Proteome profiles of human 22Rv1, LNCaP-abl and BPH1 prostate cell lines with and without CRISPR 3′UTR editing of SPSB1 (rows 1–97 of 390)

22Rv1 and LNCaP-abl are androgen receptor–positive, castration-resistant prostate cancer cell lines; LNCaP-abl was derived from LNCaP by long-term androgen deprivation. BPH1 is an immortalized epithelial line from benign prostatic hyperplasia. Each line received either a control guide RNA or a CRISPR system that edits the 3′ untranslated region of SPSB1 to alter its alternative polyadenylation. SPSB1 is a SPRY-domain, SOCS-box substrate adaptor for a cullin-5 ubiquitin ligase.

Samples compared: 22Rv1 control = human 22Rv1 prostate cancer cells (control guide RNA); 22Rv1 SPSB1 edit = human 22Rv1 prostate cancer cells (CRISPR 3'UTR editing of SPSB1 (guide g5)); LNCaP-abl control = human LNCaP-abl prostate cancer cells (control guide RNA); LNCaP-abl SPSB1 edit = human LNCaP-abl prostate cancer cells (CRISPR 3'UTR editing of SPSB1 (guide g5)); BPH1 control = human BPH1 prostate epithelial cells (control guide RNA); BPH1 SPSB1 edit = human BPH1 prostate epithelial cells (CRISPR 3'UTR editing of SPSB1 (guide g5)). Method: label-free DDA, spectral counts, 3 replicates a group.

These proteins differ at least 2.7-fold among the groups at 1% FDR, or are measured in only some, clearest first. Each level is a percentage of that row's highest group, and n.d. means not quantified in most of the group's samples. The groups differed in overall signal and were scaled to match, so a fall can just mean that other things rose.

Creatine kinase B-type (CKB) [P12277] [22Rv1 control = 69, 22Rv1 SPSB1 edit = 75, LNCaP-abl control = 84, LNCaP-abl SPSB1 edit = 100, BPH1 control = n.d., BPH1 SPSB1 edit = 2]
Plectin (PLEC) [Q15149] [22Rv1 control = n.d., 22Rv1 SPSB1 edit = n.d., LNCaP-abl control = <1, LNCaP-abl SPSB1 edit = n.d., BPH1 control = 100, BPH1 SPSB1 edit = 89]
Keratin, type II cytoskeletal 8 (KRT8) [P05787] [22Rv1 control = 10, 22Rv1 SPSB1 edit = 11, LNCaP-abl control = 16, LNCaP-abl SPSB1 edit = 16, BPH1 control = 100, BPH1 SPSB1 edit = 100]
Desmoplakin (DSP) [P15924] [22Rv1 control = 3, 22Rv1 SPSB1 edit = 3, LNCaP-abl control = 3, LNCaP-abl SPSB1 edit = 5, BPH1 control = 100, BPH1 SPSB1 edit = 43]
Junction plakoglobin (JUP) [P14923] [22Rv1 control = 4, 22Rv1 SPSB1 edit = 4, LNCaP-abl control = 26, LNCaP-abl SPSB1 edit = 40, BPH1 control = 100, BPH1 SPSB1 edit = 90]
Structural maintenance of chromosomes protein 2 (SMC2) [O95347] [22Rv1 control = 100, 22Rv1 SPSB1 edit = 93, LNCaP-abl control = 74, LNCaP-abl SPSB1 edit = 52, BPH1 control = 6, BPH1 SPSB1 edit = 6]
Catenin beta 1 (CTNNB1) [A0A2R8Y5A3] [22Rv1 control = 21, 22Rv1 SPSB1 edit = 22, LNCaP-abl control = 6, LNCaP-abl SPSB1 edit = 12, BPH1 control = 96, BPH1 SPSB1 edit = 100]
Stalled ribosome sensor GCN1 (GCN1) [Q92616] [22Rv1 control = 53, 22Rv1 SPSB1 edit = 41, LNCaP-abl control = 100, LNCaP-abl SPSB1 edit = 55, BPH1 control = 5, BPH1 SPSB1 edit = n.d.]
Keratin, type I cytoskeletal 18 (KRT18) [P05783] [22Rv1 control = 10, 22Rv1 SPSB1 edit = 11, LNCaP-abl control = 15, LNCaP-abl SPSB1 edit = 15, BPH1 control = 99, BPH1 SPSB1 edit = 100]
Signal peptide peptidase (HM13) [Q8TCT9] [22Rv1 control = 7, 22Rv1 SPSB1 edit = 7, LNCaP-abl control = 7, LNCaP-abl SPSB1 edit = 14, BPH1 control = 100, BPH1 SPSB1 edit = 83]
Leucine-rich repeat-containing protein 47 (LRRC47) [Q8N1G4] [22Rv1 control = 93, 22Rv1 SPSB1 edit = 100, LNCaP-abl control = 93, LNCaP-abl SPSB1 edit = 91, BPH1 control = 7, BPH1 SPSB1 edit = 15]
Hypoxia up-regulated protein 1 (HYOU1) [A0A494C039] [22Rv1 control = 12, 22Rv1 SPSB1 edit = 11, LNCaP-abl control = 13, LNCaP-abl SPSB1 edit = 8, BPH1 control = 100, BPH1 SPSB1 edit = 90]
Integrin beta (ITGB1) [E7EUI6] [22Rv1 control = 9, 22Rv1 SPSB1 edit = 12, LNCaP-abl control = 15, LNCaP-abl SPSB1 edit = 6, BPH1 control = 100, BPH1 SPSB1 edit = 100]
Annexin A2 (ANXA2) [P07355] [22Rv1 control = 17, 22Rv1 SPSB1 edit = 16, LNCaP-abl control = 27, LNCaP-abl SPSB1 edit = 26, BPH1 control = 94, BPH1 SPSB1 edit = 100]
Dipeptidyl peptidase 1 (CTSC) [P53634] [22Rv1 control = 7, 22Rv1 SPSB1 edit = 5, LNCaP-abl control = 5, LNCaP-abl SPSB1 edit = 5, BPH1 control = 100, BPH1 SPSB1 edit = 97]
Peroxisomal multifunctional enzyme type 2 (HSD17B4) [P51659] [22Rv1 control = 4, 22Rv1 SPSB1 edit = 10, LNCaP-abl control = 77, LNCaP-abl SPSB1 edit = 82, BPH1 control = 100, BPH1 SPSB1 edit = 88]
DNA topoisomerase 2-alpha (TOP2A) [P11388] [22Rv1 control = 100, 22Rv1 SPSB1 edit = 87, LNCaP-abl control = 88, LNCaP-abl SPSB1 edit = 71, BPH1 control = 35, BPH1 SPSB1 edit = 10]
Myosin-10 (MYH10) [P35580] [22Rv1 control = 98, 22Rv1 SPSB1 edit = 100, LNCaP-abl control = 73, LNCaP-abl SPSB1 edit = 63, BPH1 control = 5, BPH1 SPSB1 edit = 8]
Bleomycin hydrolase (BLMH) [Q13867] [22Rv1 control = 59, 22Rv1 SPSB1 edit = 61, LNCaP-abl control = 78, LNCaP-abl SPSB1 edit = 100, BPH1 control = 7, BPH1 SPSB1 edit = 15]
Neuroblast differentiation-associated protein AHNAK (AHNAK) [Q09666] [22Rv1 control = 2, 22Rv1 SPSB1 edit = n.d., LNCaP-abl control = n.d., LNCaP-abl SPSB1 edit = 2, BPH1 control = 100, BPH1 SPSB1 edit = 86]
Structural maintenance of chromosomes protein 4 (SMC4) [Q9NTJ3] [22Rv1 control = 85, 22Rv1 SPSB1 edit = 83, LNCaP-abl control = 100, LNCaP-abl SPSB1 edit = 58, BPH1 control = 7, BPH1 SPSB1 edit = 8]
N-alpha-acetyltransferase 15, NatA auxiliary subunit (NAA15) [Q9BXJ9] [22Rv1 control = 80, 22Rv1 SPSB1 edit = 85, LNCaP-abl control = 95, LNCaP-abl SPSB1 edit = 100, BPH1 control = 8, BPH1 SPSB1 edit = 27]
Peptidyl-prolyl cis-trans isomerase D (PPID) [Q08752] [22Rv1 control = 70, 22Rv1 SPSB1 edit = 77, LNCaP-abl control = 73, LNCaP-abl SPSB1 edit = 100, BPH1 control = 10, BPH1 SPSB1 edit = 10]
Protein S100-A10 (S100A10) [P60903] [22Rv1 control = 7, 22Rv1 SPSB1 edit = 7, LNCaP-abl control = 21, LNCaP-abl SPSB1 edit = 28, BPH1 control = 90, BPH1 SPSB1 edit = 100]
Cytoskeleton-associated protein 5 (CKAP5) [Q14008] [22Rv1 control = 95, 22Rv1 SPSB1 edit = 68, LNCaP-abl control = 100, LNCaP-abl SPSB1 edit = 70, BPH1 control = 6, BPH1 SPSB1 edit = n.d.]
Thioredoxin-like protein 1 (TXNL1) [O43396] [22Rv1 control = 15, 22Rv1 SPSB1 edit = 15, LNCaP-abl control = 7, LNCaP-abl SPSB1 edit = 7, BPH1 control = 72, BPH1 SPSB1 edit = 100]
Tubulin-specific chaperone A (TBCA) [E5RJD8] [22Rv1 control = 92, 22Rv1 SPSB1 edit = 100, LNCaP-abl control = 76, LNCaP-abl SPSB1 edit = 77, BPH1 control = 10, BPH1 SPSB1 edit = 10]
LIM domain and actin-binding protein 1 (LIMA1) [Q9UHB6] [22Rv1 control = n.d., 22Rv1 SPSB1 edit = 6, LNCaP-abl control = n.d., LNCaP-abl SPSB1 edit = n.d., BPH1 control = 97, BPH1 SPSB1 edit = 100]
Tyrosine--tRNA ligase, cytoplasmic (YARS1) [P54577] [22Rv1 control = 100, 22Rv1 SPSB1 edit = 95, LNCaP-abl control = 88, LNCaP-abl SPSB1 edit = 62, BPH1 control = 6, BPH1 SPSB1 edit = 15]
Exosome complex exonuclease RRP44 (DIS3) [Q9Y2L1] [22Rv1 control = 89, 22Rv1 SPSB1 edit = 100, LNCaP-abl control = 89, LNCaP-abl SPSB1 edit = 93, BPH1 control = 6, BPH1 SPSB1 edit = 22]
NADH-ubiquinone oxidoreductase 75 kDa subunit, mitochondrial (NDUFS1) [P28331] [22Rv1 control = 83, 22Rv1 SPSB1 edit = 75, LNCaP-abl control = 8, LNCaP-abl SPSB1 edit = 8, BPH1 control = 100, BPH1 SPSB1 edit = 71]
F-actin cross-linking protein (ACTN1) [A0A804HK61] [22Rv1 control = 11, 22Rv1 SPSB1 edit = 10, LNCaP-abl control = 11, LNCaP-abl SPSB1 edit = 15, BPH1 control = 79, BPH1 SPSB1 edit = 100]
Transmembrane protein 43 (TMEM43) [Q9BTV4] [22Rv1 control = 14, 22Rv1 SPSB1 edit = 7, LNCaP-abl control = 6, LNCaP-abl SPSB1 edit = 7, BPH1 control = 98, BPH1 SPSB1 edit = 100]
Procollagen-lysine,2-oxoglutarate 5-dioxygenase 1 (PLOD1) [Q02809] [22Rv1 control = n.d., 22Rv1 SPSB1 edit = n.d., LNCaP-abl control = n.d., LNCaP-abl SPSB1 edit = 5, BPH1 control = 100, BPH1 SPSB1 edit = 58]
Alkylglycerone-phosphate synthase (AGPS) [A0A2R8YEL0] [22Rv1 control = 7, 22Rv1 SPSB1 edit = 12, LNCaP-abl control = n.d., LNCaP-abl SPSB1 edit = 6, BPH1 control = 83, BPH1 SPSB1 edit = 100]
Creatine kinase U-type, mitochondrial (CKMT1A) [P12532] [22Rv1 control = 91, 22Rv1 SPSB1 edit = 100, LNCaP-abl control = 84, LNCaP-abl SPSB1 edit = 80, BPH1 control = 15, BPH1 SPSB1 edit = 8]
UDP-glucose 6-dehydrogenase (UGDH) [O60701] [22Rv1 control = 5, 22Rv1 SPSB1 edit = 10, LNCaP-abl control = 10, LNCaP-abl SPSB1 edit = 19, BPH1 control = 69, BPH1 SPSB1 edit = 100]
Fascin (FSCN1) [Q16658] [22Rv1 control = 11, 22Rv1 SPSB1 edit = 24, LNCaP-abl control = 21, LNCaP-abl SPSB1 edit = 42, BPH1 control = 78, BPH1 SPSB1 edit = 100]
TATA-binding protein-associated factor 2N (TAF15) [Q92804] [22Rv1 control = 100, 22Rv1 SPSB1 edit = 79, LNCaP-abl control = 67, LNCaP-abl SPSB1 edit = 40, BPH1 control = 13, BPH1 SPSB1 edit = 9]
Fatty acid CoA ligase Acsl3 (ACSL3) [O95573] [22Rv1 control = 13, 22Rv1 SPSB1 edit = 16, LNCaP-abl control = 12, LNCaP-abl SPSB1 edit = 36, BPH1 control = 95, BPH1 SPSB1 edit = 100]
Succinyl-CoA:3-ketoacid coenzyme A transferase 1, mitochondrial (OXCT1) [P55809] [22Rv1 control = n.d., 22Rv1 SPSB1 edit = n.d., LNCaP-abl control = 7, LNCaP-abl SPSB1 edit = 10, BPH1 control = 100, BPH1 SPSB1 edit = 94]
Filamin-C (FLNC) [Q14315] [22Rv1 control = 25, 22Rv1 SPSB1 edit = 16, LNCaP-abl control = 79, LNCaP-abl SPSB1 edit = 11, BPH1 control = 49, BPH1 SPSB1 edit = 100]
PC4 and SFRS1-interacting protein (PSIP1) [O75475] [22Rv1 control = 100, 22Rv1 SPSB1 edit = 92, LNCaP-abl control = 98, LNCaP-abl SPSB1 edit = 58, BPH1 control = 25, BPH1 SPSB1 edit = 9]
NAD(P)H-hydrate epimerase (NAXE) [Q8NCW5] [22Rv1 control = 81, 22Rv1 SPSB1 edit = 75, LNCaP-abl control = 100, LNCaP-abl SPSB1 edit = 89, BPH1 control = 10, BPH1 SPSB1 edit = 10]
Host cell factor 1 (HCFC1) [A6NEM2] [22Rv1 control = 100, 22Rv1 SPSB1 edit = 96, LNCaP-abl control = 98, LNCaP-abl SPSB1 edit = 98, BPH1 control = 21, BPH1 SPSB1 edit = 14]
General transcription factor II-I (GTF2I) [A0A494C1K3] [22Rv1 control = 85, 22Rv1 SPSB1 edit = 100, LNCaP-abl control = 85, LNCaP-abl SPSB1 edit = 54, BPH1 control = 34, BPH1 SPSB1 edit = 9]
Ubiquitin carboxyl-terminal hydrolase 5 (USP5) [P45974] [22Rv1 control = 93, 22Rv1 SPSB1 edit = 100, LNCaP-abl control = 73, LNCaP-abl SPSB1 edit = 74, BPH1 control = 16, BPH1 SPSB1 edit = 13]
Aspartyl/asparaginyl beta-hydroxylase (ASPH) [Q12797] [22Rv1 control = n.d., 22Rv1 SPSB1 edit = 5, LNCaP-abl control = n.d., LNCaP-abl SPSB1 edit = n.d., BPH1 control = 100, BPH1 SPSB1 edit = 85]
Transferrin receptor protein 1 (TFRC) [A0A8V8TLM6] [22Rv1 control = 13, 22Rv1 SPSB1 edit = 11, LNCaP-abl control = 33, LNCaP-abl SPSB1 edit = 28, BPH1 control = 100, BPH1 SPSB1 edit = 86]
Tyrosine-protein phosphatase non-receptor type 1 (PTPN1) [P18031] [22Rv1 control = 8, 22Rv1 SPSB1 edit = 10, LNCaP-abl control = n.d., LNCaP-abl SPSB1 edit = 10, BPH1 control = 98, BPH1 SPSB1 edit = 100]
Kinesin-1 heavy chain (KIF5B) [P33176] [22Rv1 control = 64, 22Rv1 SPSB1 edit = 64, LNCaP-abl control = 72, LNCaP-abl SPSB1 edit = 100, BPH1 control = n.d., BPH1 SPSB1 edit = 14]
NODAL modulator 1 (NOMO1) [A0A0G2JN29] [22Rv1 control = 6, 22Rv1 SPSB1 edit = 5, LNCaP-abl control = 5, LNCaP-abl SPSB1 edit = 9, BPH1 control = 100, BPH1 SPSB1 edit = 77]
Prelamin-A/C (LMNA) [A0A6Q8PFJ0] [22Rv1 control = 23, 22Rv1 SPSB1 edit = 28, LNCaP-abl control = 22, LNCaP-abl SPSB1 edit = 28, BPH1 control = 95, BPH1 SPSB1 edit = 100]
Acetyl-CoA acetyltransferase, cytosolic (ACAT2) [Q9BWD1] [22Rv1 control = 37, 22Rv1 SPSB1 edit = 38, LNCaP-abl control = 70, LNCaP-abl SPSB1 edit = 100, BPH1 control = n.d., BPH1 SPSB1 edit = 7]
Isocitrate dehydrogenase [NADP] cytoplasmic (IDH1) [O75874] [22Rv1 control = 53, 22Rv1 SPSB1 edit = 55, LNCaP-abl control = 73, LNCaP-abl SPSB1 edit = 100, BPH1 control = n.d., BPH1 SPSB1 edit = 10]
CD59 glycoprotein (CD59) [P13987] [22Rv1 control = 9, 22Rv1 SPSB1 edit = 12, LNCaP-abl control = 11, LNCaP-abl SPSB1 edit = 11, BPH1 control = 72, BPH1 SPSB1 edit = 100]
Filamin-B (FLNB) [O75369] [22Rv1 control = 37, 22Rv1 SPSB1 edit = 40, LNCaP-abl control = 23, LNCaP-abl SPSB1 edit = 25, BPH1 control = 100, BPH1 SPSB1 edit = 99]
Tubulin-folding cofactor B (TBCB) [A0A494C0X0] [22Rv1 control = 95, 22Rv1 SPSB1 edit = 100, LNCaP-abl control = 77, LNCaP-abl SPSB1 edit = 89, BPH1 control = n.d., BPH1 SPSB1 edit = 14]
Sterol carrier protein 2 (SCP2) [P22307] [22Rv1 control = 16, 22Rv1 SPSB1 edit = 28, LNCaP-abl control = 47, LNCaP-abl SPSB1 edit = 52, BPH1 control = 100, BPH1 SPSB1 edit = 96]
Asparagine synthetase [glutamine-hydrolyzing] (ASNS) [P08243] [22Rv1 control = 100, 22Rv1 SPSB1 edit = 84, LNCaP-abl control = 51, LNCaP-abl SPSB1 edit = 8, BPH1 control = n.d., BPH1 SPSB1 edit = n.d.]
Talin-1 (TLN1) [Q9Y490] [22Rv1 control = 88, 22Rv1 SPSB1 edit = 78, LNCaP-abl control = 100, LNCaP-abl SPSB1 edit = 75, BPH1 control = 12, BPH1 SPSB1 edit = 10]
Dynamin-like GTPase OPA1, mitochondrial (OPA1) [O60313] [22Rv1 control = 6, 22Rv1 SPSB1 edit = 24, LNCaP-abl control = 6, LNCaP-abl SPSB1 edit = 12, BPH1 control = 100, BPH1 SPSB1 edit = 61]
Alanine--tRNA ligase (AARS1) [H3BPK7] [22Rv1 control = 83, 22Rv1 SPSB1 edit = 74, LNCaP-abl control = 100, LNCaP-abl SPSB1 edit = 64, BPH1 control = 10, BPH1 SPSB1 edit = 10]
Tubulin--tyrosine ligase-like protein 12 (TTLL12) [Q14166] [22Rv1 control = 86, 22Rv1 SPSB1 edit = 96, LNCaP-abl control = 100, LNCaP-abl SPSB1 edit = 83, BPH1 control = 12, BPH1 SPSB1 edit = n.d.]
Spermidine synthase (SRM) [P19623] [22Rv1 control = 90, 22Rv1 SPSB1 edit = 97, LNCaP-abl control = 100, LNCaP-abl SPSB1 edit = 93, BPH1 control = 15, BPH1 SPSB1 edit = 30]
Dihydrolipoyl dehydrogenase, mitochondrial (DLD) [P09622] [22Rv1 control = 97, 22Rv1 SPSB1 edit = 100, LNCaP-abl control = 24, LNCaP-abl SPSB1 edit = 15, BPH1 control = 80, BPH1 SPSB1 edit = 73]
Heat shock protein family A (Hsp70) member 1B (HSPA1B) [A0A0G2JIW1] [22Rv1 control = 100, 22Rv1 SPSB1 edit = 99, LNCaP-abl control = 75, LNCaP-abl SPSB1 edit = 81, BPH1 control = 23, BPH1 SPSB1 edit = 26]
Torsin-1A-interacting protein 1 (TOR1AIP1) [J3KN66] [22Rv1 control = 34, 22Rv1 SPSB1 edit = 32, LNCaP-abl control = 9, LNCaP-abl SPSB1 edit = 18, BPH1 control = 100, BPH1 SPSB1 edit = 100]
Glutaminase kidney isoform, mitochondrial (GLS) [O94925] [22Rv1 control = 20, 22Rv1 SPSB1 edit = 36, LNCaP-abl control = 12, LNCaP-abl SPSB1 edit = 24, BPH1 control = 88, BPH1 SPSB1 edit = 100]
Chloride intracellular channel protein 4 (CLIC4) [Q9Y696] [22Rv1 control = 62, 22Rv1 SPSB1 edit = 100, LNCaP-abl control = 84, LNCaP-abl SPSB1 edit = 68, BPH1 control = 11, BPH1 SPSB1 edit = 35]
Carnitine O-palmitoyltransferase 2, mitochondrial (CPT2) [A0A1B0GVF3] [22Rv1 control = 41, 22Rv1 SPSB1 edit = 55, LNCaP-abl control = 13, LNCaP-abl SPSB1 edit = 13, BPH1 control = 66, BPH1 SPSB1 edit = 100]
Procollagen galactosyltransferase 1 (COLGALT1) [Q8NBJ5] [22Rv1 control = 7, 22Rv1 SPSB1 edit = 21, LNCaP-abl control = n.d., LNCaP-abl SPSB1 edit = 13, BPH1 control = 100, BPH1 SPSB1 edit = 85]
Eukaryotic translation initiation factor 5B (EIF5B) [O60841] [22Rv1 control = 65, 22Rv1 SPSB1 edit = 97, LNCaP-abl control = 81, LNCaP-abl SPSB1 edit = 100, BPH1 control = n.d., BPH1 SPSB1 edit = 9]
DnaJ homolog subfamily C member 7 (DNAJC7) [A0A6I8PU73] [22Rv1 control = 83, 22Rv1 SPSB1 edit = 76, LNCaP-abl control = 86, LNCaP-abl SPSB1 edit = 100, BPH1 control = 7, BPH1 SPSB1 edit = 7]
GDP-fucose protein O-fucosyltransferase 1 (POFUT1) [Q9H488] [22Rv1 control = 17, 22Rv1 SPSB1 edit = 21, LNCaP-abl control = 10, LNCaP-abl SPSB1 edit = 10, BPH1 control = 100, BPH1 SPSB1 edit = 94]
Vimentin (VIM) [P08670] [22Rv1 control = 93, 22Rv1 SPSB1 edit = 95, LNCaP-abl control = 92, LNCaP-abl SPSB1 edit = 100, BPH1 control = 24, BPH1 SPSB1 edit = 28]
Cytosolic acyl coenzyme A thioester hydrolase (ACOT7) [O00154] [22Rv1 control = 53, 22Rv1 SPSB1 edit = 59, LNCaP-abl control = 98, LNCaP-abl SPSB1 edit = 100, BPH1 control = 9, BPH1 SPSB1 edit = 38]
ERO1-like protein alpha (ERO1A) [Q96HE7] [22Rv1 control = 13, 22Rv1 SPSB1 edit = 15, LNCaP-abl control = 14, LNCaP-abl SPSB1 edit = 27, BPH1 control = 100, BPH1 SPSB1 edit = 93]
Annexin A1 (ANXA1) [P04083] [22Rv1 control = 24, 22Rv1 SPSB1 edit = 26, LNCaP-abl control = 22, LNCaP-abl SPSB1 edit = 24, BPH1 control = 86, BPH1 SPSB1 edit = 100]
Retinol dehydrogenase 11 (RDH11) [Q8TC12] [22Rv1 control = 8, 22Rv1 SPSB1 edit = 8, LNCaP-abl control = 32, LNCaP-abl SPSB1 edit = 24, BPH1 control = 100, BPH1 SPSB1 edit = 81]
Catenin delta-1 (CTNND1) [O60716] [22Rv1 control = 19, 22Rv1 SPSB1 edit = 21, LNCaP-abl control = 9, LNCaP-abl SPSB1 edit = 23, BPH1 control = 100, BPH1 SPSB1 edit = 86]
Glutathione reductase, mitochondrial (GSR) [P00390] [22Rv1 control = 91, 22Rv1 SPSB1 edit = 92, LNCaP-abl control = 79, LNCaP-abl SPSB1 edit = 100, BPH1 control = 14, BPH1 SPSB1 edit = 29]
ADP-ribosylation factor 4 (ARF4) [P18085] [22Rv1 control = 7, 22Rv1 SPSB1 edit = 7, LNCaP-abl control = 14, LNCaP-abl SPSB1 edit = 14, BPH1 control = 36, BPH1 SPSB1 edit = 100]
Dihydropyrimidinase-related protein 2 (DPYSL2) [A0A1C7CYX9] [22Rv1 control = 78, 22Rv1 SPSB1 edit = 100, LNCaP-abl control = 83, LNCaP-abl SPSB1 edit = 69, BPH1 control = 11, BPH1 SPSB1 edit = 16]
Transmembrane protein 33 (TMEM33) [P57088] [22Rv1 control = 10, 22Rv1 SPSB1 edit = 10, LNCaP-abl control = 20, LNCaP-abl SPSB1 edit = 20, BPH1 control = 100, BPH1 SPSB1 edit = 89]
Peptidyl-prolyl cis-trans isomerase FKBP10 (FKBP10) [Q96AY3] [22Rv1 control = 56, 22Rv1 SPSB1 edit = 25, LNCaP-abl control = 16, LNCaP-abl SPSB1 edit = 15, BPH1 control = 100, BPH1 SPSB1 edit = 81]
Junctional adhesion molecule A (F11R) [Q9Y624] [22Rv1 control = n.d., 22Rv1 SPSB1 edit = n.d., LNCaP-abl control = n.d., LNCaP-abl SPSB1 edit = 9, BPH1 control = 100, BPH1 SPSB1 edit = 78]
Nucleoprotein TPR (TPR) [P12270] [22Rv1 control = 100, 22Rv1 SPSB1 edit = 90, LNCaP-abl control = 53, LNCaP-abl SPSB1 edit = 26, BPH1 control = 41, BPH1 SPSB1 edit = 8]
Pyruvate dehydrogenase E1 component subunit alpha (PDHA1) [Q5JPU2] [22Rv1 control = 98, 22Rv1 SPSB1 edit = 78, LNCaP-abl control = 100, LNCaP-abl SPSB1 edit = 95, BPH1 control = 14, BPH1 SPSB1 edit = n.d.]
Fermitin family homolog 2 (FERMT2) [Q96AC1] [22Rv1 control = 52, 22Rv1 SPSB1 edit = 64, LNCaP-abl control = 78, LNCaP-abl SPSB1 edit = 100, BPH1 control = n.d., BPH1 SPSB1 edit = 13]
Mitochondrial dicarboxylate carrier (B4DLN1) [22Rv1 control = 100, 22Rv1 SPSB1 edit = 91, LNCaP-abl control = 68, LNCaP-abl SPSB1 edit = 55, BPH1 control = 14, BPH1 SPSB1 edit = 20]
Mitochondrial adenyl nucleotide antiporter SLC25A24 (SLC25A24) [Q6NUK1] [22Rv1 control = 37, 22Rv1 SPSB1 edit = 41, LNCaP-abl control = 26, LNCaP-abl SPSB1 edit = 24, BPH1 control = 93, BPH1 SPSB1 edit = 100]
Phosphoserine aminotransferase (PSAT1) [Q9Y617] [22Rv1 control = 80, 22Rv1 SPSB1 edit = 65, LNCaP-abl control = 100, LNCaP-abl SPSB1 edit = 53, BPH1 control = 16, BPH1 SPSB1 edit = 22]
Aconitate hydratase, mitochondrial (ACO2) [A2A274] [22Rv1 control = 100, 22Rv1 SPSB1 edit = 97, LNCaP-abl control = 69, LNCaP-abl SPSB1 edit = 77, BPH1 control = 31, BPH1 SPSB1 edit = 13]
Small glutamine-rich tetratricopeptide repeat-containing protein alpha (SGTA) [O43765] [22Rv1 control = 89, 22Rv1 SPSB1 edit = 92, LNCaP-abl control = 91, LNCaP-abl SPSB1 edit = 100, BPH1 control = 14, BPH1 SPSB1 edit = 29]
SEC61 translocon subunit alpha 1 (SEC61A1) [A0A8V8TMZ5] [22Rv1 control = 17, 22Rv1 SPSB1 edit = 17, LNCaP-abl control = 42, LNCaP-abl SPSB1 edit = 57, BPH1 control = 100, BPH1 SPSB1 edit = 93]
Apoptosis-inducing factor 1, mitochondrial (AIFM1) [O95831] [22Rv1 control = 100, 22Rv1 SPSB1 edit = 97, LNCaP-abl control = 21, LNCaP-abl SPSB1 edit = 21, BPH1 control = 60, BPH1 SPSB1 edit = 55]

Most of the variation follows cell line rather than the SPSB1 edit. BPH1 cells are rich in keratins 8 and 18, desmosomal and junctional proteins (desmoplakin, plakoglobin, plectin, β-catenin), AHNAK, annexin A2 with S100-A10, and calponin, whereas creatine kinase B and the condensin subunits SMC2 and SMC4 are much higher in the two cancer lines. The peroxisomal enzyme HSD17B4 is low in 22Rv1 but high in LNCaP-abl and BPH1, while control and edited cells of the same line usually sit close together.